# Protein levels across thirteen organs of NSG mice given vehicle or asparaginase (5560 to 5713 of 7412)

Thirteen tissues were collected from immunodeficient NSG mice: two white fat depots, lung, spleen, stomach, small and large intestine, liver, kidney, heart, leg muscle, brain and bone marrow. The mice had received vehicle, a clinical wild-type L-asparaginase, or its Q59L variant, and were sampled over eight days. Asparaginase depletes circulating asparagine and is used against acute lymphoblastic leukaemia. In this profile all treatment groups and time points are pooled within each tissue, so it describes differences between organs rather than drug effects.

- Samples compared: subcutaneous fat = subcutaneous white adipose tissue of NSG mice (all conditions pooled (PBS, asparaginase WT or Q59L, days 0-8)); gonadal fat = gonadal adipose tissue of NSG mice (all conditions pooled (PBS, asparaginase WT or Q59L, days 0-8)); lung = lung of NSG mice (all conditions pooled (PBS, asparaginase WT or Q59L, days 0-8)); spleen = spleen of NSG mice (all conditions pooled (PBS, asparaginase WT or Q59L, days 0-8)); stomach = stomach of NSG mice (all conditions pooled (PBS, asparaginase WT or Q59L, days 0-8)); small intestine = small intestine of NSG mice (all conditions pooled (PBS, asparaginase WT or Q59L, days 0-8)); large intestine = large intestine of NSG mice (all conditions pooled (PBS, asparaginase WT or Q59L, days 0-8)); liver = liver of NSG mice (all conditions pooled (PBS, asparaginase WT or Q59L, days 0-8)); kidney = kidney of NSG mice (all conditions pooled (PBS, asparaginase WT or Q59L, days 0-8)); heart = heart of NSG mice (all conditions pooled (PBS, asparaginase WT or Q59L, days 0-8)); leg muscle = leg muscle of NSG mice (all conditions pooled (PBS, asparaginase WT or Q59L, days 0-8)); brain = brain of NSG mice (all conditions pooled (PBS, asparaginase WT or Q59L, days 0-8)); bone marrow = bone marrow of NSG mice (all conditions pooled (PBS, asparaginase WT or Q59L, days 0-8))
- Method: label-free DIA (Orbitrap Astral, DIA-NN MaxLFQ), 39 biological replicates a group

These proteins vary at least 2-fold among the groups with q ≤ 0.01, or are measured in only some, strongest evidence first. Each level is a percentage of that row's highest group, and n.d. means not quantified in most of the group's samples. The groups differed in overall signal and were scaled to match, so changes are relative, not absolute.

| Gene name | subcutaneous fat | gonadal fat | lung | spleen | stomach | small intestine | large intestine | liver | kidney | heart | leg muscle | brain | bone marrow |
| --- | --- | --- | --- | --- | --- | --- | --- | --- | --- | --- | --- | --- | --- |
| Kpna3 | 62 | 71 | 59 | 66 | 73 | 47 | 51 | 47 | 39 | 58 | 100 | 82 | 83 |
| Cwf19l1 | 39 | 42 | 41 | 100 | 53 | n.d. | 57 | 59 | 40 | n.d. | n.d. | 42 | 99 |
| Snx13 | 38 | 33 | 66 | 65 | 53 | n.d. | 43 | 56 | 100 | 63 | n.d. | 69 | 59 |
| Snx5 | 96 | 74 | 61 | 78 | 44 | 49 | 57 | 72 | 100 | 39 | 42 | 49 | 61 |
| Prpf19 | 42 | 40 | 59 | 76 | 56 | 64 | 79 | 54 | 46 | 39 | 39 | 54 | 100 |
| Mms19 | 40 | 39 | 48 | 84 | 55 | 45 | 41 | 63 | 100 | n.d. | n.d. | 50 | 71 |
| Cetn2 | 52 | 42 | 71 | n.d. | 36 | n.d. | 42 | 57 | 87 | 69 | 61 | 100 | n.d. |
| Afap1 | 89 | 100 | 64 | 81 | 56 | n.d. | 56 | n.d. | n.d. | n.d. | n.d. | 36 | 74 |
| Wtap | 56 | 59 | 55 | 57 | 58 | 65 | 79 | 100 | 71 | 54 | n.d. | 39 | 84 |
| Reps1 | 44 | 48 | 77 | 42 | 42 | 46 | 39 | 65 | 75 | 45 | 40 | 100 | 39 |
| Mdn1 | 53 | 39 | 48 | 92 | 60 | 73 | 51 | 74 | 45 | n.d. | n.d. | 51 | 100 |
| Elmo3 | 39 | 41 | 89 | n.d. | 100 | n.d. | 94 | 79 | 75 | n.d. | n.d. | n.d. | n.d. |
| Cdc73 | 50 | 52 | 59 | 99 | 66 | 88 | 62 | 72 | 52 | 40 | 39 | 49 | 100 |
| Zw10 | 60 | 55 | 93 | 98 | 100 | 100 | 72 | 61 | 39 | n.d. | n.d. | 64 | 96 |
| Cnnm2 | 80 | 81 | n.d. | 69 | 33 | n.d. | n.d. | n.d. | 52 | n.d. | n.d. | 100 | 54 |
| Rab30 | 31 | n.d. | n.d. | n.d. | n.d. | n.d. | n.d. | n.d. | n.d. | n.d. | n.d. | 100 | n.d. |
| Nop56 | 49 | 52 | 81 | 63 | 99 | 84 | 100 | 76 | 51 | 42 | 39 | 67 | 62 |
| Dnajb12 | 51 | 50 | 39 | 54 | 75 | 82 | 39 | 100 | 77 | 50 | 94 | 53 | 54 |
| Bag1 | 94 | 100 | 53 | 39 | 65 | 88 | 78 | 51 | 72 | 69 | 88 | 40 | 43 |
| Esrp2 | n.d. | n.d. | 39 | n.d. | 100 | n.d. | 74 | 96 | 50 | n.d. | n.d. | n.d. | n.d. |
| Lmod3 | n.d. | n.d. | n.d. | n.d. | n.d. | n.d. | n.d. | n.d. | n.d. | 39 | 100 | n.d. | n.d. |
| Cwc15 | 41 | 36 | 39 | 37 | 43 | 100 | 56 | 73 | 56 | 52 | n.d. | 48 | 57 |
| Ado | 52 | 42 | 52 | 50 | 43 | 39 | 51 | 40 | 43 | 62 | 87 | 100 | 49 |
| Dnajc9 | 54 | 54 | 60 | 100 | 54 | 93 | 73 | 41 | 39 | 46 | 47 | 47 | 53 |
| Pigt | 82 | 92 | 82 | 79 | 82 | 61 | 95 | 45 | 56 | 39 | 66 | 79 | 100 |
| Zbtb7a | n.d. | 37 | 51 | 42 | 53 | 100 | 96 | 51 | 43 | n.d. | n.d. | 37 | 38 |
| Tmem97 | n.d. | n.d. | n.d. | 30 | 100 | 47 | 47 | n.d. | n.d. | n.d. | n.d. | 23 | n.d. |
| Ubap1 | 45 | 52 | 44 | 40 | 39 | n.d. | 39 | 90 | 63 | 62 | 83 | 100 | n.d. |
| Ist1 | 44 | 47 | 70 | 56 | 69 | 100 | 60 | 68 | 80 | 40 | 39 | 54 | 41 |
| Mtmr12 | 48 | 39 | 100 | 66 | 52 | 95 | 45 | n.d. | 64 | n.d. | n.d. | 55 | 70 |
| Tbrg4 | 63 | 51 | 39 | 64 | 82 | 80 | 78 | 63 | 78 | 100 | 66 | 96 | 59 |
| Fam241a | 56 | 52 | n.d. | 100 | 61 | n.d. | 34 | n.d. | n.d. | n.d. | n.d. | n.d. | 73 |
| Slc26a6 | n.d. | n.d. | n.d. | n.d. | 27 | 100 | n.d. | n.d. | n.d. | n.d. | n.d. | 27 | n.d. |
| Thoc1 | 60 | 52 | 69 | 100 | 59 | 97 | 70 | 55 | 54 | 39 | n.d. | 48 | 95 |
| Cyp2j6 | n.d. | n.d. | n.d. | n.d. | 49 | 100 | 30 | n.d. | n.d. | n.d. | n.d. | n.d. | n.d. |
| Ptch2 | n.d. | n.d. | n.d. | n.d. | 100 | n.d. | 27 | n.d. | n.d. | n.d. | n.d. | n.d. | n.d. |
| Clstn1 | n.d. | n.d. | 43 | n.d. | 34 | 40 | 37 | n.d. | n.d. | n.d. | n.d. | 100 | n.d. |
| Csde1 | 58 | 68 | 39 | 68 | 56 | 90 | 57 | 85 | 59 | 59 | 100 | 68 | 68 |
| Fgd4 | n.d. | n.d. | 39 | 40 | 100 | 96 | 68 | 45 | 59 | n.d. | n.d. | 60 | 42 |
| Eif5 | 70 | 69 | 39 | 63 | 45 | 78 | 58 | 100 | 66 | 53 | 62 | 55 | 77 |
| Ints1 | 42 | 47 | 63 | 90 | 59 | 72 | 51 | 45 | 44 | n.d. | n.d. | 39 | 100 |
| Anks1a | 68 | 75 | 100 | 84 | 58 | 90 | 52 | 57 | 55 | 46 | n.d. | 39 | 58 |
| Paics | 39 | 43 | 55 | 72 | 63 | 44 | 43 | 57 | 75 | 56 | 72 | 62 | 100 |
| Dcaf7 | 49 | 50 | 49 | 66 | 52 | 66 | 51 | n.d. | 39 | 93 | 75 | 100 | 68 |
| Ildr1 | n.d. | n.d. | 18 | n.d. | n.d. | n.d. | 100 | n.d. | n.d. | n.d. | n.d. | n.d. | n.d. |
| Wdr81 | 57 | 48 | 77 | 99 | 39 | 62 | 39 | 48 | 63 | n.d. | n.d. | 65 | 100 |
| Ilf3 | 53 | 53 | 77 | 100 | 64 | 58 | 79 | 39 | 54 | 43 | 44 | 98 | 93 |
| Rbm3 | 51 | 78 | 60 | 63 | 39 | 66 | 74 | 43 | 59 | 59 | 90 | 50 | 100 |
| Dph5 | 67 | 71 | 39 | 90 | 47 | 89 | 50 | 65 | 65 | 53 | 90 | 54 | 100 |
| Tut7 | 47 | 43 | 65 | 98 | 63 | 88 | 54 | 83 | 39 | n.d. | n.d. | 42 | 100 |
| Eps15 | 100 | 74 | 67 | 77 | 41 | 57 | 39 | 86 | 84 | 40 | 49 | 43 | 68 |
| Herc4 | 57 | 62 | 89 | 100 | 87 | 52 | 57 | 70 | 39 | 43 | 45 | 65 | 90 |
| Arhgap44 | n.d. | n.d. | 31 | n.d. | n.d. | n.d. | n.d. | n.d. | n.d. | n.d. | n.d. | 100 | n.d. |
| Grwd1 | 41 | 56 | 44 | 72 | 53 | 100 | 54 | 53 | 40 | 39 | 66 | 46 | 86 |
| Usp14 | 50 | 71 | 58 | 78 | 49 | 56 | 46 | 47 | 39 | 57 | 97 | 92 | 100 |
| Tac1 | n.d. | n.d. | n.d. | n.d. | 30 | n.d. | 100 | n.d. | n.d. | n.d. | n.d. | 44 | n.d. |
| Cpsf2 | 40 | 39 | 53 | 92 | 50 | 69 | 64 | 46 | 50 | n.d. | n.d. | 44 | 100 |
| Cd163 | 100 | 32 | n.d. | 39 | n.d. | n.d. | n.d. | n.d. | n.d. | n.d. | n.d. | n.d. | n.d. |
| Rnpep | 68 | 74 | 49 | 56 | 79 | 100 | 67 | 39 | 49 | 42 | 48 | 50 | 68 |
| Sf3a1 | 57 | 53 | 60 | 84 | 56 | 100 | 81 | 78 | 74 | 39 | 40 | 56 | 75 |
| Trappc12 | 91 | 91 | 100 | 69 | 68 | 74 | 52 | 45 | 71 | 39 | 64 | 73 | 67 |
| Cacybp | 68 | 72 | 59 | 93 | 59 | 79 | 72 | 49 | 62 | 39 | 45 | 93 | 100 |
| Chmp4b | 70 | 67 | 55 | 47 | 53 | 39 | 86 | 48 | 70 | 74 | 100 | 91 | 58 |
| Zdhhc5 | 70 | 55 | 49 | 39 | 66 | 83 | 65 | 87 | 77 | 57 | n.d. | 100 | n.d. |
| Q8C5K5 | 82 | 53 | 63 | 100 | 43 | 46 | 39 | n.d. | n.d. | n.d. | n.d. | 48 | 97 |
| Mtarc1 | n.d. | 24 | n.d. | n.d. | n.d. | n.d. | n.d. | 100 | n.d. | n.d. | n.d. | n.d. | n.d. |
| Ago1 | 59 | 54 | 89 | 66 | 65 | 51 | 65 | 43 | 40 | 100 | n.d. | 63 | 49 |
| Golga2 | 60 | 60 | 46 | 40 | 70 | 63 | 91 | 94 | 100 | 58 | 45 | 47 | 44 |
| Ddx41 | 49 | 43 | 53 | 83 | 59 | 80 | 66 | 60 | 58 | n.d. | n.d. | 40 | 100 |
| Gak | 46 | 43 | 51 | 65 | 60 | 54 | 55 | 40 | 72 | n.d. | n.d. | 100 | 66 |
| Ncln | 84 | 94 | 91 | 70 | 97 | 100 | 78 | 58 | 82 | 40 | 45 | 79 | 75 |
| Sap30bp | 71 | 70 | 63 | 76 | 69 | 95 | 92 | 100 | 96 | 54 | 40 | 66 | 85 |
| Cbll1 | 49 | 42 | 55 | 72 | 40 | 100 | 56 | 53 | 49 | n.d. | n.d. | 40 | 81 |
| Mov10 | 66 | 71 | 56 | 52 | 41 | 100 | 55 | 85 | 58 | 40 | n.d. | 71 | 54 |
| Mboat2 | n.d. | n.d. | 26 | 68 | 100 | n.d. | 22 | n.d. | n.d. | n.d. | n.d. | 70 | 44 |
| Fkbp5 | 86 | 95 | 53 | 84 | 62 | 89 | 90 | 71 | 100 | 40 | 57 | 41 | 68 |
| Nlrx1 | 77 | 79 | 61 | 69 | 51 | 40 | 57 | 48 | 69 | 100 | 85 | 57 | 56 |
| Eif2s1 | 52 | 58 | 40 | 82 | 56 | 60 | 58 | 58 | 52 | 50 | 56 | 43 | 100 |
| Mpdz | 60 | 73 | 49 | 52 | 40 | n.d. | 44 | 80 | 92 | 53 | n.d. | 100 | n.d. |
| Sec16a | 49 | 58 | 46 | 47 | 67 | 60 | 80 | 100 | 74 | 46 | 52 | 48 | 40 |
| Pex13 | 78 | 100 | 34 | n.d. | 48 | n.d. | n.d. | 58 | n.d. | n.d. | n.d. | 46 | n.d. |
| Bloc1s5 | 68 | 74 | 42 | 46 | 40 | n.d. | 41 | 100 | 92 | 81 | n.d. | n.d. | 47 |
| Stim2 | 47 | 38 | 75 | 53 | 57 | n.d. | 64 | 56 | 38 | n.d. | 86 | 100 | 66 |
| Noc2l | n.d. | n.d. | 49 | 100 | 44 | 85 | 40 | n.d. | n.d. | n.d. | n.d. | 29 | 45 |
| Get3 | 63 | 79 | 66 | 56 | 52 | 40 | 44 | 43 | 77 | 47 | 45 | 100 | 54 |
| Tmem67 | 34 | 36 | 46 | n.d. | n.d. | n.d. | 46 | n.d. | n.d. | n.d. | n.d. | 100 | n.d. |
| Prss2 | n.d. | n.d. | n.d. | 29 | 39 | 100 | 49 | n.d. | n.d. | n.d. | n.d. | n.d. | n.d. |
| Jam2 | 76 | 62 | 83 | n.d. | 40 | n.d. | n.d. | n.d. | n.d. | 98 | n.d. | 100 | n.d. |
| Polr3f | 55 | 54 | 53 | 97 | 52 | n.d. | 65 | n.d. | 55 | n.d. | n.d. | 40 | 100 |
| Cdc123 | 61 | 71 | 45 | 82 | 88 | 92 | 100 | 64 | 64 | n.d. | n.d. | 35 | 75 |
| Ptprz1 | n.d. | n.d. | n.d. | n.d. | n.d. | n.d. | 12 | n.d. | n.d. | n.d. | n.d. | 100 | n.d. |
| Arhgap39 | n.d. | n.d. | n.d. | 25 | n.d. | n.d. | 36 | n.d. | n.d. | n.d. | n.d. | 100 | n.d. |
| Arsk | n.d. | 64 | n.d. | 40 | n.d. | n.d. | 96 | 73 | 100 | n.d. | n.d. | n.d. | 54 |
| Samd9l | 54 | 40 | 62 | 61 | 78 | 100 | 68 | n.d. | 64 | n.d. | n.d. | n.d. | 78 |
| Setd3 | 56 | 68 | 50 | 40 | 65 | 57 | 63 | 65 | 100 | 49 | 46 | 78 | 58 |
| Aox3 | n.d. | n.d. | 21 | n.d. | n.d. | n.d. | n.d. | 100 | n.d. | n.d. | n.d. | n.d. | n.d. |
| Ttc36 | n.d. | n.d. | n.d. | n.d. | n.d. | n.d. | n.d. | 100 | 28 | n.d. | n.d. | n.d. | n.d. |
| Cox15 | 48 | 40 | 58 | 61 | 100 | 95 | 90 | 52 | 100 | 92 | 45 | 74 | 49 |
| Ralgapa2 | 81 | 69 | 92 | 62 | 100 | 63 | 55 | 51 | 49 | 65 | n.d. | 33 | 54 |
| Chuk | 40 | 40 | 46 | 100 | 50 | 58 | 45 | 48 | 67 | n.d. | n.d. | 60 | 88 |
| Dhrs13 | n.d. | 32 | 88 | 56 | 59 | 63 | 60 | 62 | 53 | n.d. | n.d. | 100 | 55 |
| Kidins220 | 40 | 40 | 49 | 58 | 43 | 89 | 51 | 55 | 96 | n.d. | n.d. | 100 | 51 |
| Ascc3 | 43 | 40 | 59 | 82 | 77 | 100 | 63 | 72 | 45 | n.d. | n.d. | 40 | 91 |
| F3 | 60 | 53 | 49 | n.d. | 44 | 40 | 42 | n.d. | n.d. | n.d. | n.d. | 100 | n.d. |
| Akap9 | 51 | 48 | 60 | 45 | 77 | 87 | 90 | 85 | 87 | 52 | 100 | 54 | 40 |
| Strip1 | 47 | 46 | 88 | 90 | 67 | 78 | 60 | 95 | 40 | n.d. | n.d. | 100 | 85 |
| Sorl1 | 42 | 40 | 92 | 45 | 71 | n.d. | 46 | n.d. | 46 | n.d. | n.d. | 100 | 74 |
| Hspbp1 | 40 | 43 | 40 | 100 | 65 | 53 | 44 | 57 | 54 | 70 | 61 | 67 | 99 |
| Kct2 | 82 | 60 | 91 | 47 | 73 | n.d. | 100 | 47 | 72 | 53 | n.d. | 40 | 49 |
| Mier1 | 93 | 89 | 64 | 62 | 63 | 63 | 100 | 60 | 68 | 57 | n.d. | 30 | 63 |
| Eif4g2 | 54 | 69 | 89 | 90 | 86 | 90 | 69 | 73 | 72 | 40 | 42 | 78 | 100 |
| Vps33a | 74 | 75 | 63 | 75 | 52 | 58 | 40 | 62 | 85 | n.d. | n.d. | 100 | 77 |
| Cops4 | 76 | 75 | 50 | 47 | 48 | 46 | 56 | 53 | 59 | 77 | 100 | 97 | 40 |
| Dpy19l1 | 100 | 92 | 65 | 76 | 43 | n.d. | 40 | 60 | n.d. | n.d. | n.d. | 98 | 53 |
| Zdhhc13 | 37 | 34 | 36 | 50 | 76 | 65 | 100 | n.d. | 36 | n.d. | n.d. | 53 | 57 |
| Prpf40a | 56 | 59 | 57 | 74 | 49 | 97 | 74 | 100 | 83 | 56 | 66 | 40 | 74 |
| Mthfd2 | n.d. | n.d. | n.d. | 100 | 38 | 61 | 42 | n.d. | n.d. | n.d. | n.d. | n.d. | 91 |
| Stx17 | 79 | 81 | 40 | 52 | 47 | 64 | 100 | 74 | 50 | 46 | 48 | 68 | 51 |
| Ap1s2 | 64 | 40 | n.d. | 82 | 42 | n.d. | n.d. | n.d. | n.d. | 46 | n.d. | 100 | 77 |
| Tep1 | 47 | 44 | 53 | 49 | 52 | 95 | 100 | 66 | n.d. | 66 | n.d. | n.d. | 40 |
| Dbnl | 53 | 47 | 56 | 85 | 69 | 75 | 57 | 76 | 84 | 42 | 40 | 100 | 67 |
| Mcrip1 | 53 | 63 | 60 | 54 | 40 | n.d. | 56 | 100 | 55 | 52 | n.d. | 98 | 65 |
| Ube2q1 | 50 | 52 | 65 | 57 | 59 | 61 | 49 | 40 | 57 | n.d. | n.d. | 100 | 61 |
| Vmac | 40 | 43 | 53 | n.d. | 66 | n.d. | 100 | 53 | 83 | n.d. | n.d. | n.d. | n.d. |
| Thyn1 | 35 | 42 | 45 | 47 | 50 | 100 | 69 | 50 | 44 | n.d. | n.d. | 49 | 53 |
| Lpin2 | n.d. | n.d. | 100 | 46 | 32 | 75 | 39 | 63 | n.d. | n.d. | n.d. | 53 | n.d. |
| Snx19 | n.d. | n.d. | 76 | 38 | n.d. | n.d. | 30 | n.d. | n.d. | n.d. | n.d. | 100 | n.d. |
| Ftsj3 | 46 | 44 | 42 | 60 | 56 | 100 | 56 | 77 | 43 | n.d. | n.d. | 31 | 51 |
| Thumpd3 | 47 | 51 | 40 | 100 | 49 | 60 | 42 | 45 | 46 | n.d. | n.d. | 42 | 95 |
| Xrn1 | 46 | 43 | 66 | 91 | 56 | 86 | 51 | 50 | 48 | 41 | n.d. | 40 | 100 |
| Wdr45 | 53 | 53 | 53 | 48 | 46 | n.d. | 42 | 57 | 51 | 40 | 42 | 100 | 54 |
| Txnl1 | 48 | 58 | 50 | 81 | 41 | 82 | 54 | 84 | 65 | 100 | 90 | 72 | 86 |
| Cd63 | 44 | 52 | n.d. | 52 | 70 | n.d. | 56 | n.d. | 59 | n.d. | n.d. | 30 | 100 |
| Yif1a | 75 | 81 | 45 | 58 | 100 | 72 | 82 | 73 | 52 | 78 | n.d. | 35 | 45 |
| Naa10 | 53 | 53 | 55 | 79 | 57 | 40 | 62 | 47 | 50 | 52 | 54 | 53 | 100 |
| Tmco3 | n.d. | n.d. | 32 | n.d. | 43 | n.d. | 100 | n.d. | n.d. | n.d. | n.d. | n.d. | n.d. |
| Gmppa | 59 | 57 | 56 | 62 | 85 | 60 | 100 | 76 | 41 | 64 | 44 | 51 | 54 |
| Eva1b | n.d. | n.d. | 100 | 90 | 27 | n.d. | n.d. | n.d. | n.d. | n.d. | n.d. | n.d. | n.d. |
| Sbno1 | 45 | 41 | 50 | 85 | 58 | 72 | 49 | 49 | 49 | n.d. | n.d. | 52 | 100 |
| Faf2 | 71 | 85 | 95 | 83 | 91 | n.d. | 78 | 87 | 58 | 41 | n.d. | 100 | 67 |
| Ppia | 88 | 100 | 81 | 41 | 78 | 49 | 90 | 95 | 89 | 53 | 54 | 94 | 48 |
| Xrcc6 | 40 | 54 | 43 | 48 | 61 | 70 | 62 | 86 | 55 | 100 | 56 | 43 | 60 |
| Serpinb5 | 17 | n.d. | n.d. | n.d. | 100 | 25 | 98 | n.d. | n.d. | n.d. | n.d. | n.d. | n.d. |
| Baz1b | 55 | 51 | 77 | 60 | 50 | 65 | 54 | 46 | 41 | 41 | n.d. | 47 | 100 |
| Psmd5 | 66 | 84 | 76 | 93 | 82 | 50 | 77 | 78 | 66 | 41 | 42 | 72 | 100 |
| Rgl1 | 31 | 21 | 35 | 62 | 28 | n.d. | n.d. | n.d. | 41 | n.d. | n.d. | n.d. | 100 |
| Syf2 | 47 | 43 | 55 | 75 | 41 | 79 | 59 | 100 | 74 | n.d. | n.d. | 30 | 65 |
| Nt5c1a | n.d. | n.d. | n.d. | n.d. | n.d. | n.d. | n.d. | n.d. | n.d. | 62 | 100 | 41 | n.d. |
| Coq10b | 78 | 70 | 66 | n.d. | 83 | n.d. | 28 | n.d. | 100 | n.d. | n.d. | n.d. | n.d. |
| Pcid2 | 41 | 42 | 70 | 99 | 70 | n.d. | 67 | 41 | n.d. | n.d. | n.d. | 70 | 100 |
| Rabac1 | n.d. | 66 | 32 | 100 | 59 | n.d. | 93 | n.d. | n.d. | n.d. | n.d. | 29 | 82 |
| Gpr107 | 54 | 47 | 44 | 63 | 100 | 82 | 100 | 41 | 59 | n.d. | n.d. | 58 | 79 |
| Pdap1 | 66 | 66 | 48 | 41 | 54 | 59 | 65 | 100 | 82 | 72 | 87 | 76 | 47 |
| Igf2r | 100 | 90 | 69 | 46 | 90 | 41 | 76 | 49 | 81 | 65 | 59 | 55 | 72 |